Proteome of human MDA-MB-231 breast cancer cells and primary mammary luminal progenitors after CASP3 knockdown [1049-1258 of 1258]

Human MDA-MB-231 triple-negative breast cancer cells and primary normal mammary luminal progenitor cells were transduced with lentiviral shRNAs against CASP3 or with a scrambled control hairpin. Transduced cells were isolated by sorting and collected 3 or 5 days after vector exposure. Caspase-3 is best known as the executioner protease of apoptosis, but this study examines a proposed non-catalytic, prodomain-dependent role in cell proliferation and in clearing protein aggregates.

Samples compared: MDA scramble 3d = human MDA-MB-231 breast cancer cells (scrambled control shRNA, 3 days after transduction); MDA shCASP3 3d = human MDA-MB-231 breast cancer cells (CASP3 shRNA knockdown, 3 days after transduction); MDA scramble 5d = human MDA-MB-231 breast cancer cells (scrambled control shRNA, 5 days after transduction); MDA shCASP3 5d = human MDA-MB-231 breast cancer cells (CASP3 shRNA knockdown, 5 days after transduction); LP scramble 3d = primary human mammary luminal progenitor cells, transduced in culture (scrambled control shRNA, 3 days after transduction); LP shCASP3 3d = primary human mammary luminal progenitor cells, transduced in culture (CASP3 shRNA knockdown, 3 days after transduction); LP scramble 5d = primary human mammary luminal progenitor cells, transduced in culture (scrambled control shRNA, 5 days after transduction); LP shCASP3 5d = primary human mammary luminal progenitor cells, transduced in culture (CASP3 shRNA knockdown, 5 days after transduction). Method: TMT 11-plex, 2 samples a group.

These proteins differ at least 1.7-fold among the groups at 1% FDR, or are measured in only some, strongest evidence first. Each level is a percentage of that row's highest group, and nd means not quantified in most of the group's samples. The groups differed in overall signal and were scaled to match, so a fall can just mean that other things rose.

gene	name	MDA scramble 3d	MDA shCASP3 3d	MDA scramble 5d	MDA shCASP3 5d	LP scramble 3d	LP shCASP3 3d	LP scramble 5d	LP shCASP3 5d
PDPR	Pyruvate dehydrogenase phosphatase regulatory subunit, mitochondrial	96	86	100	76	56	63	60	64
AP1G1	AP-1 complex subunit gamma-1	68	59	78	55	100	72	98	75
NME2P1	Putative nucleoside diphosphate kinase	64	66	62	57	99	100	85	87
RRP15	RRP15-like protein	89	100	83	79	65	66	62	57
IFIT1	Antiviral innate immune response effector IFIT1	84	100	73	72	76	55	83	53
NOC4L	Nucleolar complex protein 4 homolog	100	91	80	74	53	63	54	61
RSBN1	Lysine-specific demethylase 9	63	60	59	100	53	73	54	73
FKBP1A	Peptidyl-prolyl cis-trans isomerase FKBP1A	95	97	100	88	55	66	57	69
HEATR1	HEAT repeat-containing protein 1	89	76	78	100	49	70	54	77
CMC2	COX assembly mitochondrial protein 2 homolog	80	81	80	100	61	71	54	77
CISD2	CDGSH iron-sulfur domain-containing protein 2	100	88	91	64	57	56	61	57
RPP25L	Ribonuclease P protein subunit p25-like protein	95	87	100	73	44	58	63	65
RAB35	Ras-related protein Rab-35	89	100	74	74	62	54	65	53
WIPF2	WAS/WASL-interacting protein family member 2	62	65	52	81	81	96	81	100
RPP25	Ribonuclease P protein subunit p25	87	81	82	100	52	68	61	72
KIF15	Kinesin-like protein KIF15	96	100	74	96	58	59	60	61
NBR1	Next to BRCA1 gene 1 protein	70	73	89	100	60	69	54	67
TNFRSF10A	Tumor necrosis factor receptor superfamily member 10A	88	88	100	98	55	70	71	53
GMFB	Glia maturation factor beta	85	100	65	90	57	60	57	62
AGO2	Protein argonaute-2	76	62	100	77	56	62	56	62
NACA	Nascent polypeptide-associated complex subunit alpha	58	64	61	60	100	77	98	63
CALM3	Calmodulin-3	49	47	76	64	95	82	100	87
GSTM2	Glutathione S-transferase Mu 2	89	91	100	76	57	75	59	73
TUFT1	Tuftelin	59	59	54	69	97	87	100	93
PNO1	RNA-binding protein PNO1	58	52	60	82	63	84	66	100
PPIL4	Peptidyl-prolyl cis-trans isomerase-like 4	95	100	85	88	58	66	55	58
PGM2L1	Glucose 1,6-bisphosphate synthase	55	56	58	64	100	90	96	88
MRFAP1	MORF4 family-associated protein 1	77	100	59	77	58	69	56	57
LSS	Lanosterol synthase	59	56	61	66	82	88	100	83
HAUS3	HAUS augmin-like complex subunit 3	84	83	66	100	59	61	57	66
MPP1	55 kDa erythrocyte membrane protein	99	100	86	92	53	59	58	59
MED15	Mediator of RNA polymerase II transcription subunit 15	63	64	57	67	95	100	96	86
CEP44	Centrosomal protein of 44 kDa	92	100	81	85	50	52	53	52
SNX24	Sorting nexin-24	90	100	98	58	64	61	69	53
USP11	Ubiquitin carboxyl-terminal hydrolase 11	91	100	75	88	58	73	57	70
TRIP13	Pachytene checkpoint protein 2 homolog	57	62	68	59	97	63	100	56
TMX2	Thioredoxin-related transmembrane protein 2	54	49	58	62	89	87	100	81
GLRX	Glutaredoxin-1	87	100	95	53	67	70	64	70
SGSH	N-sulphoglucosamine sulphohydrolase	94	100	87	85	55	80	56	78
PDE1C	Dual specificity calcium/calmodulin-dependent 3',5'-cyclic nucleotide phosphodiesterase 1C	59	64	82	100	83	57	76	49
CPPED1	Serine/threonine-protein phosphatase CPPED1	55	54	76	68	100	87	99	83
NCAPH	Condensin complex subunit 2	96	100	78	92	71	57	71	62
GLRX5	Glutaredoxin-related protein 5, mitochondrial	66	74	100	79	96	65	52	77
GUK1	Guanylate kinase	61	57	60	76	76	93	78	100
SNRNP27	U4/U6.U5 small nuclear ribonucleoprotein 27 kDa protein	87	88	100	93	57	72	62	77
SIKE1	Suppressor of IKBKE 1	72	52	79	74	100	77	94	86
PSMC3IP	Homologous-pairing protein 2 homolog	95	100	65	92	53	67	56	76
TMEM87A	Transmembrane protein 87A	67	63	56	62	96	84	100	87
CHCHD6	MICOS complex subunit MIC25	65	66	66	82	51	100	53	95
DHPS	Deoxyhypusine synthase	81	84	100	75	56	55	56	54
BORCS5	BLOC-1-related complex subunit 5	67	69	63	55	90	95	82	100
NUDCD1	NudC domain-containing protein 1	89	90	100	100	56	61	56	61
BTF3	Transcription factor BTF3	59	66	55	66	100	77	97	82
CCNK	Cyclin-K	72	68	72	100	57	74	57	77
PUM2	Pumilio homolog 2	80	81	77	100	51	75	52	78
PXN	Paxillin	61	56	74	57	100	71	99	70
CUSTOS	Protein CUSTOS	91	95	100	85	54	80	62	77
SNUPN	Snurportin-1	98	97	75	100	59	61	58	67
GLO1	Lactoylglutathione lyase	98	98	100	76	63	57	58	56
CHTF18	Chromosome transmission fidelity protein 18 homolog	83	76	72	100	53	89	53	81
SERPINF1	Pigment epithelium-derived factor	100	85	55	62	92	73	91	75
ZNF706	Zinc finger protein 706	66	73	57	100	51	52	48	58
UBAP2	Ubiquitin-associated protein 2	64	57	61	61	98	82	100	75
IGBP1	Immunoglobulin-binding protein 1	84	88	69	100	57	64	54	63
COPZ1	Coatomer subunit zeta-1	53	64	75	47	100	67	98	66
LIMA1	LIM domain and actin-binding protein 1	53	67	66	76	85	95	80	100
GBA1	Lysosomal acid glucosylceramidase	62	57	63	62	91	93	92	100
YOD1	Ubiquitin thioesterase OTU1	72	65	100	100	56	58	58	57
SRSF2	Serine/arginine-rich splicing factor 2	83	78	67	100	51	67	52	65
DROSHA	Ribonuclease 3	64	59	61	100	55	81	54	88
UTP25	U3 small nucleolar RNA-associated protein 25 homolog	97	85	78	100	55	76	57	71
FOXC1	Forkhead box protein C1	69	54	74	65	75	81	85	100
SDAD1	Protein SDA1 homolog	72	78	74	100	58	65	58	56
NR2C2	Nuclear receptor subfamily 2 group C member 2	83	74	73	100	55	71	61	71
SURF6	Surfeit locus protein 6	73	72	72	100	56	70	55	65
RBIS	Ribosomal biogenesis factor	94	99	80	100	52	58	51	49
ZFPL1	Zinc finger protein-like 1	100	97	87	87	56	68	56	68
SLC1A5	Neutral amino acid transporter B(0)	97	86	100	65	87	59	94	55
RNPC3	RNA-binding region-containing protein 3	67	65	66	100	63	85	57	94
UBXN7	UBX domain-containing protein 7	84	82	75	100	55	69	54	67
FBP1	Fructose-1,6-bisphosphatase 1	71	73	100	61	48	60	51	66
MBP	Myelin basic protein	72	76	73	100	61	82	58	86
MTX1	Metaxin-1	60	57	61	67	71	99	73	100
CDYL	Chromodomain Y-like protein	79	80	81	100	57	61	58	59
LBR	Delta(14)-sterol reductase LBR	82	86	91	100	56	56	56	58
HAUS5	HAUS augmin-like complex subunit 5	87	85	66	100	52	72	52	74
SIX4	Homeobox protein SIX4	100	94	93	80	59	58	64	60
NSUN6	tRNA (cytosine(72)-C(5))-methyltransferase NSUN6	91	82	73	100	49	56	49	62
ATXN1L	Ataxin-1-like	63	53	61	92	60	96	60	100
BCKDHB	2-oxoisovalerate dehydrogenase subunit beta, mitochondrial	60	54	71	81	94	100	96	98
TRMT112	Multifunctional methyltransferase subunit TRM112-like protein	87	100	73	66	62	61	68	55
CCDC174	Coiled-coil domain-containing protein 174	99	100	78	93	55	65	60	66
TP53RK	EKC/KEOPS complex subunit TP53RK	100	96	76	92	63	56	70	51
SACS	Sacsin	100	100	83	95	56	70	62	63
PRR3	Proline-rich protein 3	87	85	78	100	46	51	47	47
H2BC21	Histone H2B type 2-E	74	91	81	100	68	60	57	66
CPS1	Carbamoyl-phosphate synthase [ammonia], mitochondrial	77	61	72	100	57	81	69	80
WDR45	WD repeat domain phosphoinositide-interacting protein 4	86	61	100	51	66	54	61	53
HMGN5	High mobility group nucleosome-binding domain-containing protein 5	86	92	98	100	56	60	57	65
POMP	Proteasome maturation protein	83	80	70	59	65	100	67	56
LPIN1	Phosphatidate phosphatase LPIN1	65	63	67	53	96	100	96	86
ENSA	Alpha-endosulfine	53	59	52	72	97	73	81	100
RUNX2	Runt-related transcription factor 2	88	81	77	100	54	65	53	71
HDAC3	Histone deacetylase 3	61	55	47	51	81	90	77	100
CTNNA2	Catenin alpha-2	70	63	77	100	58	62	57	76
NUF2	Kinetochore protein Nuf2	94	100	67	94	56	56	56	59
DCTD	Deoxycytidylate deaminase	83	81	100	58	61	55	61	55
MT1F	Metallothionein-1F	55	58	76	71	99	87	100	67
SETD1A	Histone-lysine N-methyltransferase SETD1A	83	80	70	100	52	73	53	79
ING5	Inhibitor of growth protein 5	100	100	83	86	53	67	58	62
SNRPF	Small nuclear ribonucleoprotein F	93	100	83	71	59	57	57	55
ASF1B	Histone chaperone ASF1B	84	73	79	100	57	59	55	64
RAB10	Ras-related protein Rab-10	77	70	100	49	96	77	100	75
POLRMT	DNA-directed RNA polymerase, mitochondrial	100	96	88	92	52	62	63	66
PLK1	Serine/threonine-protein kinase PLK1	100	95	72	77	55	64	55	57
PRMT7	Protein arginine N-methyltransferase 7	100	99	75	88	53	59	64	73
TMA7	Translation machinery-associated protein 7	54	58	73	91	100	77	99	72
TAX1BP3	Tax1-binding protein 3	70	74	49	66	90	89	79	100
ASXL1	Polycomb group protein ASXL1	80	77	75	100	56	74	62	73
NCEH1	Neutral cholesterol ester hydrolase 1	100	82	95	74	62	58	63	62
COL6A1	Collagen alpha-1(VI) chain	62	58	51	65	74	100	72	73
FIS1	Mitochondrial fission 1 protein	52	57	65	50	99	95	99	100
CTH	Cystathionine gamma-lyase	100	99	79	79	65	57	66	63
PPIF	Peptidyl-prolyl cis-trans isomerase F, mitochondrial	81	75	100	66	60	81	57	62
DHCR7	7-dehydrocholesterol reductase	69	62	73	51	83	75	100	66
RAD18	E3 ubiquitin-protein ligase RAD18	92	95	81	100	55	65	57	64
RALGPS2	Ras-specific guanine nucleotide-releasing factor RalGPS2	69	66	76	100	59	72	54	66
BRD3	Bromodomain-containing protein 3	77	76	74	100	55	62	55	71
IMPACT	Protein IMPACT	55	55	68	64	97	98	100	92
SPRYD4	SPRY domain-containing protein 4	60	58	59	69	72	97	71	100
WASHC3	WASH complex subunit 3	75	76	76	56	95	68	100	63
VAMP8	Vesicle-associated membrane protein 8	86	87	70	100	52	60	53	64
NEPRO	Nucleolus and neural progenitor protein	76	69	71	69	100	55	93	52
H3-3A	Histone H3.3	52	58	88	67	87	100	91	92
ZRANB2	Zinc finger Ran-binding domain-containing protein 2	78	83	71	100	57	60	61	58
ELP4	Elongator complex protein 4	72	73	76	100	57	75	59	72
CEP170	Centrosomal protein of 170 kDa	85	78	100	91	58	57	57	56
SMYD2	N-lysine methyltransferase SMYD2	93	94	73	100	61	69	56	70
BIN1	Myc box-dependent-interacting protein 1	74	76	100	79	62	59	60	56
SERPINB2	Plasminogen activator inhibitor 2	63	51	68	73	81	100	77	99
CTDSPL2	CTD small phosphatase-like protein 2	100	96	65	77	51	55	52	56
DDX52	Probable ATP-dependent RNA helicase DDX52	100	97	68	81	60	58	59	57
FKBP7	Peptidyl-prolyl cis-trans isomerase FKBP7	92	100	87	89	59	49	57	55
HMGN2	Non-histone chromosomal protein HMG-17	57	64	62	100	79	58	76	63
ZFAND5	AN1-type zinc finger protein 5	65	57	71	86	79	100	82	85
NFIB	Nuclear factor 1 B-type	64	52	82	100	80	95	86	86
ISOC2	Isochorismatase domain-containing protein 2	96	100	80	76	57	67	57	66
STARD9	StAR-related lipid transfer protein 9	74	75	63	100	57	76	72	86
H6PD	GDH/6PGL endoplasmic bifunctional protein	91	78	100	73	57	68	58	68
BCL7B	B-cell CLL/lymphoma 7 protein family member B	95	100	57	90	59	74	56	60
DNTTIP1	Deoxynucleotidyltransferase terminal-interacting protein 1	88	100	69	80	57	62	68	60
EIF4EBP1	Eukaryotic translation initiation factor 4E-binding protein 1	60	58	79	100	81	96	77	91
MAN1B1	Endoplasmic reticulum mannosyl-oligosaccharide 1,2-alpha-mannosidase	94	100	84	49	84	92	80	71
LAMTOR1	Ragulator complex protein LAMTOR1	67	67	69	52	98	88	100	84
ACSL5	Long-chain-fatty-acid--CoA ligase 5	100	92	97	96	61	79	55	85
KHDRBS3	KH domain-containing, RNA-binding, signal transduction-associated protein 3	86	88	100	89	58	82	57	68
CPVL	Probable serine carboxypeptidase CPVL	84	87	100	80	55	52	57	62
POLR1F	DNA-directed RNA polymerase I subunit RPA43	100	83	92	87	66	59	65	56
TPT1	Translationally-controlled tumor protein	72	82	60	56	100	79	96	82
POLR2I	DNA-directed RNA polymerase II subunit RPB9	77	90	92	57	100	91	94	74
HMGN1	Non-histone chromosomal protein HMG-14	54	52	68	100	99	90	96	95
DCAF6	DDB1- and CUL4-associated factor 6	75	75	75	100	58	67	61	77
ERH	Enhancer of rudimentary homolog	88	100	87	73	68	52	50	65
SDC1	Syndecan-1	55	55	68	73	78	92	98	100
MINPP1	Multiple inositol polyphosphate phosphatase 1	91	100	87	61	61	53	66	52
NSUN5	28S rRNA (cytosine-C(5))-methyltransferase	78	76	63	100	57	70	56	74
KCTD3	BTB/POZ domain-containing protein KCTD3	75	69	73	100	56	63	59	61
SUMF1	Formylglycine-generating enzyme	71	61	57	70	80	89	81	100
SCOC	Short coiled-coil protein	57	60	67	52	100	69	99	77
ERBB2	Receptor tyrosine-protein kinase erbB-2	71	66	65	100	53	75	54	82
GAN	Gigaxonin	62	56	68	77	94	96	99	100
PRPS2	Ribose-phosphate pyrophosphokinase 2	65	68	75	54	96	71	100	71
C19orf47	Uncharacterized protein C19orf47	67	65	58	100	67	68	56	64
NEMP1	Nuclear envelope integral membrane protein 1	100	92	77	63	63	62	68	51
INPP5F	Phosphatidylinositide phosphatase SAC2	65	56	74	100	60	60	60	66
TUSC1	Tumor suppressor candidate gene 1 protein	71	66	64	100	54	76	60	74
ARHGAP12	Rho GTPase-activating protein 12	54	63	73	72	87	100	85	93
IL6ST	Interleukin-6 receptor subunit beta	100	83	95	81	52	69	54	66
EDC3	Enhancer of mRNA-decapping protein 3	73	62	78	57	98	73	100	68
SLC16A3	Monocarboxylate transporter 4	70	67	64	59	97	57	100	53
DTD1	D-aminoacyl-tRNA deacylase 1	69	76	93	55	95	75	100	71
RP2	Protein XRP2	100	100	85	85	59	70	55	72
FBXW9	F-box/WD repeat-containing protein 9	77	81	100	61	54	65	55	71
CCDC97	Coiled-coil domain-containing protein 97	89	91	66	93	65	100	57	96
CEP170B	Centrosomal protein of 170 kDa protein B	64	58	59	94	87	92	84	100
NUBP1	Cytosolic Fe-S cluster assembly factor NUBP1	61	69	64	54	100	75	100	68
SNTB2	Beta-2-syntrophin	98	100	81	57	71	82	70	81
C1D	Nuclear nucleic acid-binding protein C1D	89	100	79	76	58	63	57	55
KIAA1191	Putative monooxygenase p33MONOX	79	74	78	100	55	71	59	70
KATNB1	Katanin p80 WD40 repeat-containing subunit B1	79	69	73	100	57	73	61	78
SMAD5	Mothers against decapentaplegic homolog 5	72	67	71	100	57	75	56	67
TNC	Tenascin	64	56	64	67	80	88	84	100
BST2	Bone marrow stromal antigen 2	100	88	84	91	54	62	62	72
RPS29	Small ribosomal subunit protein uS14	96	100	62	79	58	71	56	71
SAMD1	Sterile alpha motif domain-containing protein 1	81	75	71	100	54	69	58	68
DBI	Acyl-CoA-binding protein	56	55	61	66	89	100	89	83
RETSAT	All-trans-retinol 13,14-reductase	90	88	72	56	86	84	100	94
NUBP2	Cytosolic Fe-S cluster assembly factor NUBP2	82	91	80	56	100	77	99	76
GGH	Gamma-glutamyl hydrolase	63	61	70	57	93	86	100	84
DDT	D-dopachrome decarboxylase	89	100	91	56	90	69	96	70
PRCP	Lysosomal Pro-X carboxypeptidase	58	55	100	64	61	65	60	63
FSTL1	Follistatin-related protein 1	69	56	91	73	95	85	100	78
TM9SF4	Transmembrane 9 superfamily member 4	98	83	100	59	68	56	71	56
ARRB2	Beta-arrestin-2	93	100	76	76	57	70	60	73
SARS1	Serine--tRNA ligase, cytoplasmic	69	76	79	100	58	65	56	59
STAT5A	Signal transducer and activator of transcription 5A	59	55	66	66	56	100	60	75
RAB5B	Ras-related protein Rab-5B	89	66	89	57	98	66	100	70
TIMM10	Mitochondrial import inner membrane translocase subunit Tim10	82	85	74	100	57	71	60	72
ATP1B1	Sodium/potassium-transporting ATPase subunit beta-1	78	80	100	58	63	74	67	74
AGO1	Protein argonaute-1	63	57	72	66	74	93	82	100